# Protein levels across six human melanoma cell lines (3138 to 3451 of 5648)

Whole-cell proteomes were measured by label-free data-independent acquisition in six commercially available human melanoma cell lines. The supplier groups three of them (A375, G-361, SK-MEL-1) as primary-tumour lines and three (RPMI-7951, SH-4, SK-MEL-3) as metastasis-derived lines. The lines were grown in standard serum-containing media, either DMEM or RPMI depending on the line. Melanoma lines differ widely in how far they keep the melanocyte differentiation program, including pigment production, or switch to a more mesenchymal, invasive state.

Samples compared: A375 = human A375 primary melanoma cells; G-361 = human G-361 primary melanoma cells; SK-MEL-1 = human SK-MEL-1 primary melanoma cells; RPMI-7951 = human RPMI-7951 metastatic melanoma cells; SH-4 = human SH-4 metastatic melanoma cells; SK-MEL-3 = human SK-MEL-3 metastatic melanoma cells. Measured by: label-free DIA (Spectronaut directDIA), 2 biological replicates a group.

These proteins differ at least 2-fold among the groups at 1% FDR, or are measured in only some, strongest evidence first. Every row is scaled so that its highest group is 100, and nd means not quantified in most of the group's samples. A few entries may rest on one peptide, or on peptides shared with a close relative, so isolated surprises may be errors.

Gene	Accession	Name	A375	G-361	SK-MEL-1	RPMI-7951	SH-4	SK-MEL-3
PSME2	Q9UL46	Proteasome activator complex subunit 2	64	36	58	100	65	75
TMEM138	Q9NPI0	Transmembrane protein 138	21	60	50	100	60	75
TAGLN3	Q9UI15	Transgelin-3	89	44	22	100	44	44
TMED4	Q7Z7H5	Transmembrane emp24 domain-containing protein 4	50	63	69	47	37	100
MAP4K3	Q8IVH8	Mitogen-activated protein kinase kinase kinase kinase 3	34	94	92	80	100	95
CTU2	Q2VPK5	Cytoplasmic tRNA 2-thiolation protein 2	100	70	43	61	63	31
DR1	Q01658	Protein Dr1	63	36	50	100	36	45
PPIL3	Q9H2H8	Peptidyl-prolyl cis-trans isomerase-like 3	56	36	44	56	100	36
OBSL1	O75147	Obscurin-like protein 1	100	31	43	43	86	74
PIAS4	Q8N2W9	E3 SUMO-protein ligase PIAS4	28	34	45	38	100	25
GNA11	P29992	Guanine nucleotide-binding protein subunit alpha-11	51	52	26	100	77	51
AACS	Q86V21	Acetoacetyl-CoA synthetase	59	70	100	39	39	48
LRCH4	O75427	Leucine-rich repeat and calponin homology domain-containing protein 4	32	100	87	84	88	86
MMAB	Q96EY8	Corrinoid adenosyltransferase MMAB	68	49	34	39	95	100
XYLB	O75191	Xylulose kinase	100	94	47	36	56	65
TRIM33	Q9UPN9	E3 ubiquitin-protein ligase TRIM33	64	74	40	35	100	66
NGRN	Q9NPE2	Neugrin	39	73	78	32	59	100
CLK4	Q9HAZ1	Dual specificity protein kinase CLK4	100	26	34	15	19	92
ILKAP	Q9H0C8	Integrin-linked kinase-associated serine/threonine phosphatase 2C	37	100	38	47	38	52
STAT6	P42226	Signal transducer and activator of transcription 6	59	100	34	72	66	95
MCUB	Q9NWR8	Calcium uniporter regulatory subunit MCUb, mitochondrial	75	20	100	57	16	15
ALKBH1	Q13686	Nucleic acid dioxygenase ALKBH1	31	39	100	30	95	40
LRRC1	Q9BTT6	Leucine-rich repeat-containing protein 1	33	20	50	nd	100	19
AP2A1	O95782	AP-2 complex subunit alpha-1	47	74	50	100	49	40
PCDH1	Q08174	Protocadherin-1	100	nd	nd	30	11	43
PPP2R5D	Q14738	Serine/threonine-protein phosphatase 2A 56 kDa regulatory subunit delta isoform	41	56	95	77	100	39
DNAAF5	Q86Y56	Dynein axonemal assembly factor 5	69	100	38	46	92	55
MARK3	P27448	MAP/microtubule affinity-regulating kinase 3	58	47	27	100	50	53
CCND1	P24385	G1/S-specific cyclin-D1	36	44	100	39	35	31
PKD1	P98161	Polycystin-1	37	87	45	68	73	100
OSBPL10	Q9BXB5	Oxysterol-binding protein-related protein 10	100	36	50	42	47	35
LCMT1	Q9UIC8	Leucine carboxyl methyltransferase 1	81	73	100	39	52	75
GTF2A2	P52657	Transcription initiation factor IIA subunit 2	77	30	100	72	56	34
XYLT2	Q9H1B5	Xylosyltransferase 2	32	100	34	47	47	61
BLTP3A	Q6BDS2	Bridge-like lipid transfer protein family member 3A	54	54	68	51	100	34
NUDT3	O95989	Diphosphoinositol polyphosphate phosphohydrolase 1	57	64	50	43	100	39
CPD	O75976	Carboxypeptidase D	34	51	100	40	34	64
HM13	Q8TCT9	Signal peptide peptidase	22	35	20	80	57	100
CNEP1R1	Q8N9A8	Nuclear envelope phosphatase-regulatory subunit 1	26	12	71	100	64	94
DHX58	Q96C10	ATP-dependent RNA helicase DHX58	16	21	20	24	10	100
OSBPL8	Q9BZF1	Oxysterol-binding protein-related protein 8	23	44	100	43	53	69
KNTC1	P50748	Kinetochore-associated protein 1	55	51	100	57	68	36
TNS2	Q63HR2	Tensin-2	99	23	18	33	100	52
RETREG3	Q86VR2	Reticulophagy regulator 3	27	55	90	47	36	100
ADPRS	Q9NX46	ADP-ribosylhydrolase ARH3	100	51	65	84	39	89
RABIF	P47224	Guanine nucleotide exchange factor MSS4	24	78	47	30	100	72
CCDC117	Q8IWD4	Coiled-coil domain-containing protein 117	83	84	73	100	30	68
RHPN2	Q8IUC4	Rhophilin-2	100	38	49	32	54	36
PSMB8	P28062	Proteasome subunit beta type-8	37	40	43	100	42	74
CMC2	Q9NRP2	COX assembly mitochondrial protein 2 homolog	57	69	100	27	59	50
CDC34	P49427	Ubiquitin-conjugating enzyme E2 R1	40	100	69	34	51	78
POU2F1	P14859	POU domain, class 2, transcription factor 1	100	66	42	35	78	41
PLK1	P53350	Serine/threonine-protein kinase PLK1	31	23	63	47	100	43
C19orf12	Q9NSK7	Protein C19orf12	46	100	44	32	67	54
TFCP2	Q12800	Alpha-globin transcription factor CP2	100	65	53	67	52	36
CDC42EP3	Q9UKI2	Cdc42 effector protein 3	100	29	43	79	29	70
KLF5	Q13887	Krueppel-like factor 5	43	21	nd	19	nd	100
NR3C1	P04150	Glucocorticoid receptor	80	40	77	100	58	34
AFDN	P55196	Afadin	33	43	94	100	55	44
MFSD6	Q6ZSS7	Major facilitator superfamily domain-containing protein 6	22	64	100	43	62	39
TCF20	Q9UGU0	Transcription factor 20	92	100	82	63	33	37
ZNF687	Q8N1G0	Zinc finger protein 687	100	83	35	71	68	37
SEPTIN6	Q14141	Septin-6	41	89	43	37	39	100
ASAP3	Q8TDY4	Arf-GAP with SH3 domain, ANK repeat and PH domain-containing protein 3	34	23	23	100	26	21
PLEKHA1	Q9HB21	Pleckstrin homology domain-containing family A member 1	100	46	59	29	64	49
APBB1IP	Q7Z5R6	Amyloid beta A4 precursor protein-binding family B member 1-interacting protein	13	14	16	100	14	11
NUDT8	Q8WV74	Mitochondrial coenzyme A diphosphatase NUDT8	38	70	51	34	100	53
POLR3G	O15318	DNA-directed RNA polymerase III subunit RPC7	100	59	59	36	71	98
AADAT	Q8N5Z0	Kynurenine/alpha-aminoadipate aminotransferase, mitochondrial	64	14	23	20	nd	100
ARF4	P18085	ADP-ribosylation factor 4	48	94	37	100	33	92
MAGOH	P61326	Protein mago nashi homolog	100	59	24	55	44	53
LANCL1	O43813	Glutathione S-transferase LANCL1	40	76	92	84	100	77
HMGCL	P35914	Hydroxymethylglutaryl-CoA lyase, mitochondrial	53	100	33	73	57	75
SCAF1	Q9H7N4	Splicing factor, arginine/serine-rich 19	90	69	53	100	36	55
ETV6	P41212	Transcription factor ETV6	70	32	100	54	35	50
HSD17B11	Q8NBQ5	Estradiol 17-beta-dehydrogenase 11	26	50	92	100	64	81
SSH1	Q8WYL5	Protein phosphatase Slingshot homolog 1	100	92	57	67	72	38
KIF13B	Q9NQT8	Kinesin-like protein KIF13B	38	58	100	59	66	35
DPY19L1	Q2PZI1	Protein C-mannosyl-transferase DPY19L1	18	32	31	33	22	100
RNASEL	Q05823	2-5A-dependent ribonuclease	100	31	58	44	50	66
WTAP	Q15007	Pre-mRNA-splicing regulator WTAP	98	45	50	100	48	40
BRD3	Q15059	Bromodomain-containing protein 3	100	84	80	86	74	35
UQCC1	Q9NVA1	Ubiquinol-cytochrome c reductase complex assembly factor 1	40	24	23	48	37	100
CCAR1	Q8IX12	Cell division cycle and apoptosis regulator protein 1	100	65	64	98	62	37
SMPD2	O60906	Sphingomyelin phosphodiesterase 2	nd	100	23	18	13	89
AKAP13	Q12802	A-kinase anchor protein 13	83	59	69	100	35	63
ALKBH8	Q96BT7	tRNA (carboxymethyluridine(34)-5-O)-methyltransferase ALKBH8	100	20	55	32	27	23
TRIP4	Q15650	Activating signal cointegrator 1	89	90	76	100	37	53
SERBP1	Q8NC51	SERPINE1 mRNA-binding protein 1	100	43	44	72	64	41
FAM20B	O75063	Glycosaminoglycan xylosylkinase	70	46	51	40	100	29
BNIP3L	O60238	BCL2/adenovirus E1B 19 kDa protein-interacting protein 3-like	17	43	41	100	28	71
STX6	O43752	Syntaxin-6	61	40	42	37	38	100
NUCB1	Q02818	Nucleobindin-1	37	49	100	48	56	47
MON2	Q7Z3U7	Protein MON2 homolog	61	76	100	53	38	44
HADHA	P40939	Trifunctional enzyme subunit alpha, mitochondrial	36	79	49	50	58	100
SH3RF1	Q7Z6J0	E3 ubiquitin-protein ligase SH3RF1	83	80	21	100	30	68
MTA3	Q9BTC8	Metastasis-associated protein MTA3	73	85	33	100	74	84
IFITM2	Q01629	Interferon-induced transmembrane protein 2	34	nd	nd	89	100	27
BORCS5	Q969J3	BLOC-1-related complex subunit 5	87	100	86	38	40	74
TRMT10A	Q8TBZ6	tRNA methyltransferase 10 homolog A	93	65	32	99	100	35
APC	P25054	Adenomatous polyposis coli protein	65	47	100	65	34	31
MAVS	Q7Z434	Mitochondrial antiviral-signaling protein	46	52	24	100	51	80
M6PR	P20645	Cation-dependent mannose-6-phosphate receptor	29	55	53	28	35	100
RUFY1	Q96T51	RUN and FYVE domain-containing protein 1	61	37	42	47	79	100
SPTAN1	Q13813	Spectrin alpha chain, non-erythrocytic 1	83	73	79	89	100	38
COG3	Q96JB2	Conserved oligomeric Golgi complex subunit 3	100	79	54	69	37	91
CEP120	Q8N960	Centrosomal protein of 120 kDa	100	29	17	60	61	21
MMACHC	Q9Y4U1	Cyanocobalamin reductase / alkylcobalamin dealkylase	25	31	35	20	80	100
SH3GLB2	Q9NR46	Endophilin-B2	92	93	57	78	100	35
MORC2	Q9Y6X9	ATPase MORC2	72	31	100	57	44	59
ZNF511	Q8NB15	Zinc finger protein 511	100	27	21	76	75	33
BICRA	Q9NZM4	BRD4-interacting chromatin-remodeling complex-associated protein	83	37	46	100	40	31
RAB20	Q9NX57	Ras-related protein Rab-20	20	41	63	21	29	100
MBLAC2	Q68D91	Acyl-coenzyme A thioesterase MBLAC2	79	38	43	32	45	100
PGGHG	Q32M88	Protein-glucosylgalactosylhydroxylysine glucosidase	100	78	26	37	48	60
RRS1	Q15050	Ribosome biogenesis regulatory protein homolog	100	77	46	45	38	59
AXL	P30530	Tyrosine-protein kinase receptor UFO	20	83	26	100	22	22
PPIF	P30405	Peptidyl-prolyl cis-trans isomerase F, mitochondrial	89	43	100	35	74	92
SLC35E1	Q96K37	Solute carrier family 35 member E1	49	100	33	55	23	26
ADAM10	O14672	Disintegrin and metalloproteinase domain-containing protein 10	31	54	92	86	100	47
RFC5	P40937	Replication factor C subunit 5	59	40	100	68	74	42
YBX3	P16989	Y-box-binding protein 3	60	40	100	51	42	35
TECR	Q9NZ01	Very-long-chain enoyl-CoA reductase	21	66	59	79	61	100
COA4	Q9NYJ1	Cytochrome c oxidase assembly factor 4 homolog, mitochondrial	96	100	58	31	52	82
NKAP	Q8N5F7	NF-kappa-B-activating protein	100	67	90	47	35	47
RABGGTA	Q92696	Geranylgeranyl transferase type-2 subunit alpha	59	62	52	31	100	43
CAMK2G	Q13555	Calcium/calmodulin-dependent protein kinase type II subunit gamma	57	37	53	100	85	63
ANP32E	Q9BTT0	Acidic leucine-rich nuclear phosphoprotein 32 family member E	100	51	53	57	62	37
PKIG	Q9Y2B9	cAMP-dependent protein kinase inhibitor gamma	31	51	100	26	77	61
MMAA	Q8IVH4	Methylmalonic aciduria type A protein, mitochondrial	54	52	39	72	100	33
KIF4A	O95239	Chromosome-associated kinesin KIF4A	28	39	51	100	90	22
LMBRD1	Q9NUN5	Lysosomal cobalamin transport escort protein LMBD1	45	85	100	67	22	100
PES1	O00541	Pescadillo homolog	63	100	64	50	40	83
MAP2K3	P46734	Dual specificity mitogen-activated protein kinase kinase 3	100	44	36	38	94	86
DIAPH1	O60610	Protein diaphanous homolog 1	100	63	86	42	92	52
XPOT	O43592	Exportin-T	100	56	53	57	52	40
RALY	Q9UKM9	RNA-binding protein Raly	35	52	100	77	65	87
CFAP100	Q494V2	Cilia- and flagella-associated protein 100	15	15	25	11	12	100
TAB3	Q8N5C8	TGF-beta-activated kinase 1 and MAP3K7-binding protein 3	74	33	100	18	95	47
PTPN18	Q99952	Tyrosine-protein phosphatase non-receptor type 18	nd	29	100	24	29	23
RRM1	P23921	Ribonucleoside-diphosphate reductase large subunit	45	62	88	58	100	40
PPP4R3A	Q6IN85	Serine/threonine-protein phosphatase 4 regulatory subunit 3A	89	63	34	100	55	57
SYNGR2	O43760	Synaptogyrin-2	58	69	100	30	85	83
DNAJB12	Q9NXW2	DnaJ homolog subfamily B member 12	28	50	55	96	100	86
CEP43	O95684	Centrosomal protein 43	75	42	68	100	29	48
ASPHD1	Q5U4P2	Aspartate beta-hydroxylase domain-containing protein 1	nd	50	nd	17	nd	100
ZFAND5	O76080	AN1-type zinc finger protein 5	38	100	98	29	67	71
MEAK7	Q6P9B6	MTOR-associated protein MEAK7	50	74	71	100	43	39
GOLIM4	O00461	Golgi integral membrane protein 4	35	70	58	100	36	39
SGPP1	Q9BX95	Sphingosine-1-phosphate phosphatase 1	20	32	52	72	44	100
WAPL	Q7Z5K2	Wings apart-like protein homolog	100	50	75	87	54	34
PABIR2	Q7Z309	PABIR family member 2	100	52	43	50	31	55
EPB41	P11171	Protein 4.1	78	76	100	35	88	60
ARHGEF12	Q9NZN5	Rho guanine nucleotide exchange factor 12	87	40	100	87	69	51
CEP97	Q8IW35	Centrosomal protein of 97 kDa	44	51	55	64	100	35
PPP1R15B	Q5SWA1	Protein phosphatase 1 regulatory subunit 15B	100	27	13	58	38	19
FAM111B	Q6SJ93	Serine protease FAM111B	nd	15	42	28	100	21
AMMECR1L	Q6DCA0	AMMECR1-like protein	31	75	44	32	57	100
PAFAH2	Q99487	Platelet-activating factor acetylhydrolase 2, cytoplasmic	51	100	37	32	61	68
DLAT	P10515	Dihydrolipoyllysine-residue acetyltransferase component of pyruvate dehydrogenase complex, mitochondrial	51	36	84	55	54	100
ARID1A	O14497	AT-rich interactive domain-containing protein 1A	99	56	51	100	43	36
SEPTIN9	Q9UHD8	Septin-9	40	100	83	40	79	46
TRMT2A	Q8IZ69	tRNA (uracil-5-)-methyltransferase homolog A	66	100	71	39	80	43
GOSR2	O14653	Golgi SNAP receptor complex member 2	32	87	74	71	58	100
EDF1	O60869	Endothelial differentiation-related factor 1	37	100	74	63	63	38
CIAO2B	Q9Y3D0	Cytosolic iron-sulfur assembly component 2B	98	56	100	58	57	42
SELENON	Q9NZV5	Selenoprotein N	22	94	100	79	92	24
AAR2	Q9Y312	Protein AAR2 homolog	62	34	40	58	47	100
ASCC2	Q9H1I8	Activating signal cointegrator 1 complex subunit 2	90	100	96	97	40	57
TTK	P33981	Dual specificity protein kinase TTK	25	40	35	100	55	44
LYN	P07948	Tyrosine-protein kinase Lyn	27	34	61	48	100	26
HINT1	P49773	Adenosine 5'-monophosphoramidase HINT1	91	64	100	37	77	90
RASSF3	Q86WH2	Ras association domain-containing protein 3	22	80	65	77	100	44
NME7	Q9Y5B8	Nucleoside diphosphate kinase homolog 7	100	58	37	55	43	36
RXRG	P48443	Retinoic acid receptor RXR-gamma	100	58	44	59	76	34
ARHGAP45	Q92619	Rho GTPase-activating protein 45	36	87	42	42	25	100
BLOC1S4	Q9NUP1	Biogenesis of lysosome-related organelles complex 1 subunit 4	54	45	100	35	52	45
RIC1	Q4ADV7	Guanine nucleotide exchange factor subunit RIC1	100	51	39	67	56	28
KDM5B	Q9UGL1	Lysine-specific demethylase 5B	100	87	20	58	48	88
FN3KRP	Q9HA64	Ketosamine-3-kinase	45	52	84	46	29	100
CC2D1A	Q6P1N0	Coiled-coil and C2 domain-containing protein 1A	54	75	100	37	80	53
POLB	P06746	DNA polymerase beta	66	100	58	38	56	71
OTUD7B	Q6GQQ9	OTU domain-containing protein 7B	100	96	39	34	81	83
SLC25A13	Q9UJS0	Electrogenic aspartate/glutamate antiporter SLC25A13, mitochondrial	29	36	27	47	65	100
WRNIP1	Q96S55	ATPase WRNIP1	100	70	64	99	60	38
PI4K2A	Q9BTU6	Phosphatidylinositol 4-kinase type 2-alpha	47	29	100	28	45	45
BRIX1	Q8TDN6	Ribosome biogenesis protein BRX1 homolog	98	100	69	43	42	69
ATXN1L	P0C7T5	Ataxin-1-like	74	95	53	100	43	30
EPHX1	P07099	Epoxide hydrolase 1	21	76	67	100	69	67
RALA	P11233	Ras-related protein Ral-A	38	78	50	100	26	87
PIN1	Q13526	Peptidyl-prolyl cis-trans isomerase NIMA-interacting 1	53	97	100	34	85	39
USP3	Q9Y6I4	Ubiquitin carboxyl-terminal hydrolase 3	72	63	74	100	80	34
TUBGCP6	Q96RT7	Gamma-tubulin complex component 6	100	51	58	35	34	34
ARPC5L	Q9BPX5	Actin-related protein 2/3 complex subunit 5-like protein	42	100	39	62	56	62
COL22A1	Q8NFW1	Collagen alpha-1(XXII) chain	nd	18	100	49	nd	25
TSC2	P49815	Tuberin	60	63	33	68	67	100
RECQL	P46063	ATP-dependent DNA helicase Q1	65	100	59	69	34	65
CS	O75390	Citrate synthase, mitochondrial	47	37	100	47	53	64
CDK18	Q07002	Cyclin-dependent kinase 18	87	29	85	41	60	100
PEX11B	O96011	Peroxisomal membrane protein 11B	79	100	45	30	56	46
DYNLL2	Q96FJ2	Dynein light chain 2, cytoplasmic	42	45	83	32	56	100
PLA2G4A	P47712	Cytosolic phospholipase A2	67	100	48	34	43	73
CORO7	P57737	Coronin-7	78	100	39	62	53	59
COQ3	Q9NZJ6	Ubiquinone biosynthesis O-methyltransferase, mitochondrial	100	31	98	54	58	70
POLE2	P56282	DNA polymerase epsilon subunit 2	23	23	72	72	100	32
POFUT1	Q9H488	GDP-fucose protein O-fucosyltransferase 1	37	34	41	100	32	100
TMEM168	Q9H0V1	Transmembrane protein 168	34	100	48	33	71	77
LMAN2L	Q9H0V9	VIP36-like protein	34	51	43	93	65	100
MECP2	P51608	Methyl-CpG-binding protein 2	80	100	64	31	39	66
MLX	Q9UH92	Max-like protein X	48	100	92	26	52	98
TATDN2	Q93075	3'-5' RNA nuclease TATDN2	66	48	14	100	24	38
CHID1	Q9BWS9	Chitinase domain-containing protein 1	54	47	37	75	82	100
AKAP1	Q92667	A-kinase anchor protein 1, mitochondrial	61	44	100	25	83	57
RTN4IP1	Q8WWV3	NAD(P)H oxidoreductase RTN4IP1, mitochondrial	68	75	100	96	39	85
RNPEP	Q9H4A4	Aminopeptidase B	100	65	57	40	89	40
HEATR1	Q9H583	HEAT repeat-containing protein 1	100	94	60	82	79	39
PPA2	Q9H2U2	Inorganic pyrophosphatase 2, mitochondrial	84	42	51	84	100	98
TLCD3A	Q8TBR7	TLC domain-containing protein 3A	35	17	21	41	74	100
SMAP2	Q8WU79	Stromal membrane-associated protein 2	100	38	64	77	86	64
SLC35A2	P78381	UDP-galactose translocator	44	100	34	77	36	92
EZR	P15311	Ezrin	48	33	54	100	35	43
ATP6V1D	Q9Y5K8	V-type proton ATPase subunit D	35	69	79	40	68	100
CCDC38	Q502W7	Coiled-coil domain-containing protein 38	87	48	61	100	62	39
RPUSD2	Q8IZ73	Pseudouridylate synthase RPUSD2	100	77	37	83	49	44
RASA3	Q14644	Ras GTPase-activating protein 3	89	36	100	98	60	70
IFT27	Q9BW83	Intraflagellar transport protein 27 homolog	43	55	97	40	57	100
SLC35A5	Q9BS91	UDP-sugar transporter protein SLC35A5	100	65	24	20	33	54
RNF126	Q9BV68	E3 ubiquitin-protein ligase RNF126	82	100	68	53	54	34
FAM91A1	Q658Y4	Protein FAM91A1	60	45	71	40	100	42
AMMECR1	Q9Y4X0	Nuclear protein AMMECR1	19	41	41	17	34	100
HPS6	Q86YV9	BLOC-2 complex member HPS6	33	100	66	43	69	64
SPG21	Q9NZD8	Maspardin	42	80	85	47	72	100
NKRF	O15226	NF-kappa-B-repressing factor	100	91	38	41	42	47
PLEKHF2	Q9H8W4	Pleckstrin homology domain-containing family F member 2	30	92	70	30	100	72
MAP7D3	Q8IWC1	MAP7 domain-containing protein 3	38	81	30	100	63	56
AK5	Q9Y6K8	Adenylate kinase isoenzyme 5	100	44	42	22	58	56
ATG7	O95352	Ubiquitin-like modifier-activating enzyme ATG7	82	79	43	100	42	39
GOT2	P00505	Aspartate aminotransferase, mitochondrial	87	43	78	56	46	100
MTG2	Q9H4K7	Mitochondrial ribosome-associated GTPase 2	45	29	93	44	100	77
MAN1B1	Q9UKM7	Endoplasmic reticulum mannosyl-oligosaccharide 1,2-alpha-mannosidase	45	100	37	76	41	76
CEP350	Q5VT06	Centrosome-associated protein 350	81	30	75	74	100	26
TSPAN33	Q86UF1	Tetraspanin-33	23	17	100	nd	58	25
MOCS3	O95396	Adenylyltransferase and sulfurtransferase MOCS3	97	54	43	42	41	100
PRKD1	Q15139	Serine/threonine-protein kinase D1	84	70	100	38	58	49
PPM1B	O75688	Protein phosphatase 1B	76	81	76	39	84	100
MIEF1	L0R8F8	Mitochondrial ribosome and complex I assembly factor AltMIEF1	46	52	79	38	100	72
GHDC	Q8N2G8	GH3 domain-containing protein	29	99	48	100	47	99
MMS19	Q96T76	MMS19 nucleotide excision repair protein homolog	100	52	97	69	54	40
ATF7IP	Q6VMQ6	Activating transcription factor 7-interacting protein 1	100	43	34	99	49	37
PAAF1	Q9BRP4	Proteasomal ATPase-associated factor 1	43	63	100	33	32	50
DXO	O77932	Decapping and exoribonuclease protein	57	100	16	47	nd	45
UGGT1	Q9NYU2	UDP-glucose:glycoprotein glucosyltransferase 1	62	53	38	100	73	63
GATM	P50440	Glycine amidinotransferase, mitochondrial	100	46	67	14	20	16
NRF1	Q16656	Nuclear respiratory factor 1	93	55	83	100	75	41
CMC1	Q7Z7K0	COX assembly mitochondrial protein homolog	40	100	76	42	57	84
DHRS7B	Q6IAN0	Dehydrogenase/reductase SDR family member 7B	38	34	100	39	58	74
MRI1	Q9BV20	Methylthioribose-1-phosphate isomerase	100	49	40	52	60	28
C19orf53	Q9UNZ5	Leydig cell tumor 10 kDa protein homolog	68	100	36	72	68	54
TLE3	Q04726	Transducin-like enhancer protein 3	96	39	85	100	53	48
CFAP43	Q8NDM7	Cilia- and flagella-associated protein 43	26	16	25	56	100	68
ADSS1	Q8N142	Adenylosuccinate synthetase isozyme 1	25	32	nd	33	70	100
TPRN	Q4KMQ1	Taperin	17	100	46	64	58	71
CAMK4	Q16566	Calcium/calmodulin-dependent protein kinase type IV	57	40	81	34	100	36
ZFYVE1	Q9HBF4	Zinc finger FYVE domain-containing protein 1	32	65	74	47	54	100
TASP1	Q9H6P5	Threonine aspartase 1	77	66	32	54	31	100
ARHGAP42	A6NI28	Rho GTPase-activating protein 42	20	39	100	60	46	48
PNKD	Q8N490	Probable thioesterase PNKD	26	69	87	50	84	100
ZNF24	P17028	Zinc finger protein 24	51	100	72	32	95	67
UBIAD1	Q9Y5Z9	UbiA prenyltransferase domain-containing protein 1	32	100	38	69	36	56
TMEM268	Q5VZI3	Transmembrane protein 268	27	45	100	17	74	55
C1GALT1C1	Q96EU7	C1GALT1-specific chaperone 1	19	48	26	68	38	100
KIAA1191	Q96A73	Putative monooxygenase p33MONOX	90	59	62	34	58	100
JADE1	Q6IE81	Protein Jade-1	28	29	95	100	100	13
SSU72	Q9NP77	RNA polymerase II subunit A C-terminal domain phosphatase SSU72	77	100	40	78	55	91
RFC3	P40938	Replication factor C subunit 3	52	39	100	51	69	42
CTSV	O60911	Cathepsin L2	nd	38	39	22	74	100
RAPGEF2	Q9Y4G8	Rap guanine nucleotide exchange factor 2	100	60	73	58	97	29
MTPAP	Q9NVV4	Poly(A) RNA polymerase, mitochondrial	34	50	73	76	100	33
FNDC3A	Q9Y2H6	Fibronectin type-III domain-containing protein 3A	28	100	20	34	38	43
DBN1	Q16643	Drebrin	36	49	73	65	100	100
TMEM69	Q5SWH9	Transmembrane protein 69	100	24	79	33	39	19
ANKRD27	Q96NW4	Ankyrin repeat domain-containing protein 27	46	90	100	45	49	31
ZCCHC17	Q9NP64	Zinc finger CCHC domain-containing protein 17	100	78	44	50	34	92
STK11IP	Q8N1F8	Serine/threonine-protein kinase 11-interacting protein	52	34	65	37	65	100
COL4A1	P02462	Collagen alpha-1(IV) chain	69	68	nd	100	30	31
MTR	Q99707	Methionine synthase	32	34	100	35	52	38
BRAP	Q7Z569	BRCA1-associated protein	100	64	37	59	49	69
SIK2	Q9H0K1	Serine/threonine-protein kinase SIK2	28	18	100	45	50	51
VGLL4	Q14135	Transcription cofactor vestigial-like protein 4	36	34	58	100	26	52
MOSPD2	Q8NHP6	Motile sperm domain-containing protein 2	24	27	22	31	100	46
LRRC32	Q14392	Transforming growth factor beta activator LRRC32	nd	nd	16	100	nd	nd
SNX17	Q15036	Sorting nexin-17	39	77	49	50	90	100
BTF3L4	Q96K17	Transcription factor BTF3 homolog 4	100	48	39	64	44	51
TMEM160	Q9NX00	Transmembrane protein 160	46	24	66	100	84	30
PPP1R21	Q6ZMI0	Protein phosphatase 1 regulatory subunit 21	76	98	55	75	100	37
DDX1	Q92499	ATP-dependent RNA helicase DDX1	80	92	80	100	41	68
RTF2	Q9BY42	Replication termination factor 2	38	55	100	49	59	72
PFN2	P35080	Profilin-2	60	73	100	88	79	36
POLR3H	Q9Y535	DNA-directed RNA polymerase III subunit RPC8	100	31	31	36	29	38
PSME1	Q06323	Proteasome activator complex subunit 1	66	36	67	100	67	62
DSTN	P60981	Destrin	51	50	32	84	69	100
ARHGAP21	Q5T5U3	Rho GTPase-activating protein 21	40	90	65	100	43	36
YOD1	Q5VVQ6	Ubiquitin thioesterase OTU1	41	50	49	27	81	100
TARS2	Q9BW92	Threonine--tRNA ligase, mitochondrial	100	94	72	40	97	96
CCNY	Q8ND76	Cyclin-Y	64	25	42	100	46	30
SH3GL1	Q99961	Endophilin-A2	63	57	36	100	48	47
CARS1	P49589	Cysteine--tRNA ligase, cytoplasmic	100	67	60	86	41	54
MANBA	O00462	Beta-mannosidase	36	57	100	39	82	55
HSPBAP1	Q96EW2	HSPB1-associated protein 1	100	90	41	34	74	58
MAP4K5	Q9Y4K4	Mitogen-activated protein kinase kinase kinase kinase 5	88	56	53	94	34	100
SLC43A3	Q8NBI5	Equilibrative nucleobase transporter 1	27	59	80	22	100	95
EIF1AD	Q8N9N8	Probable RNA-binding protein EIF1AD	71	54	44	36	36	100
DNASE2	O00115	Deoxyribonuclease-2-alpha	55	57	38	55	67	100
IQCC	Q4KMZ1	IQ domain-containing protein C	76	35	44	100	49	77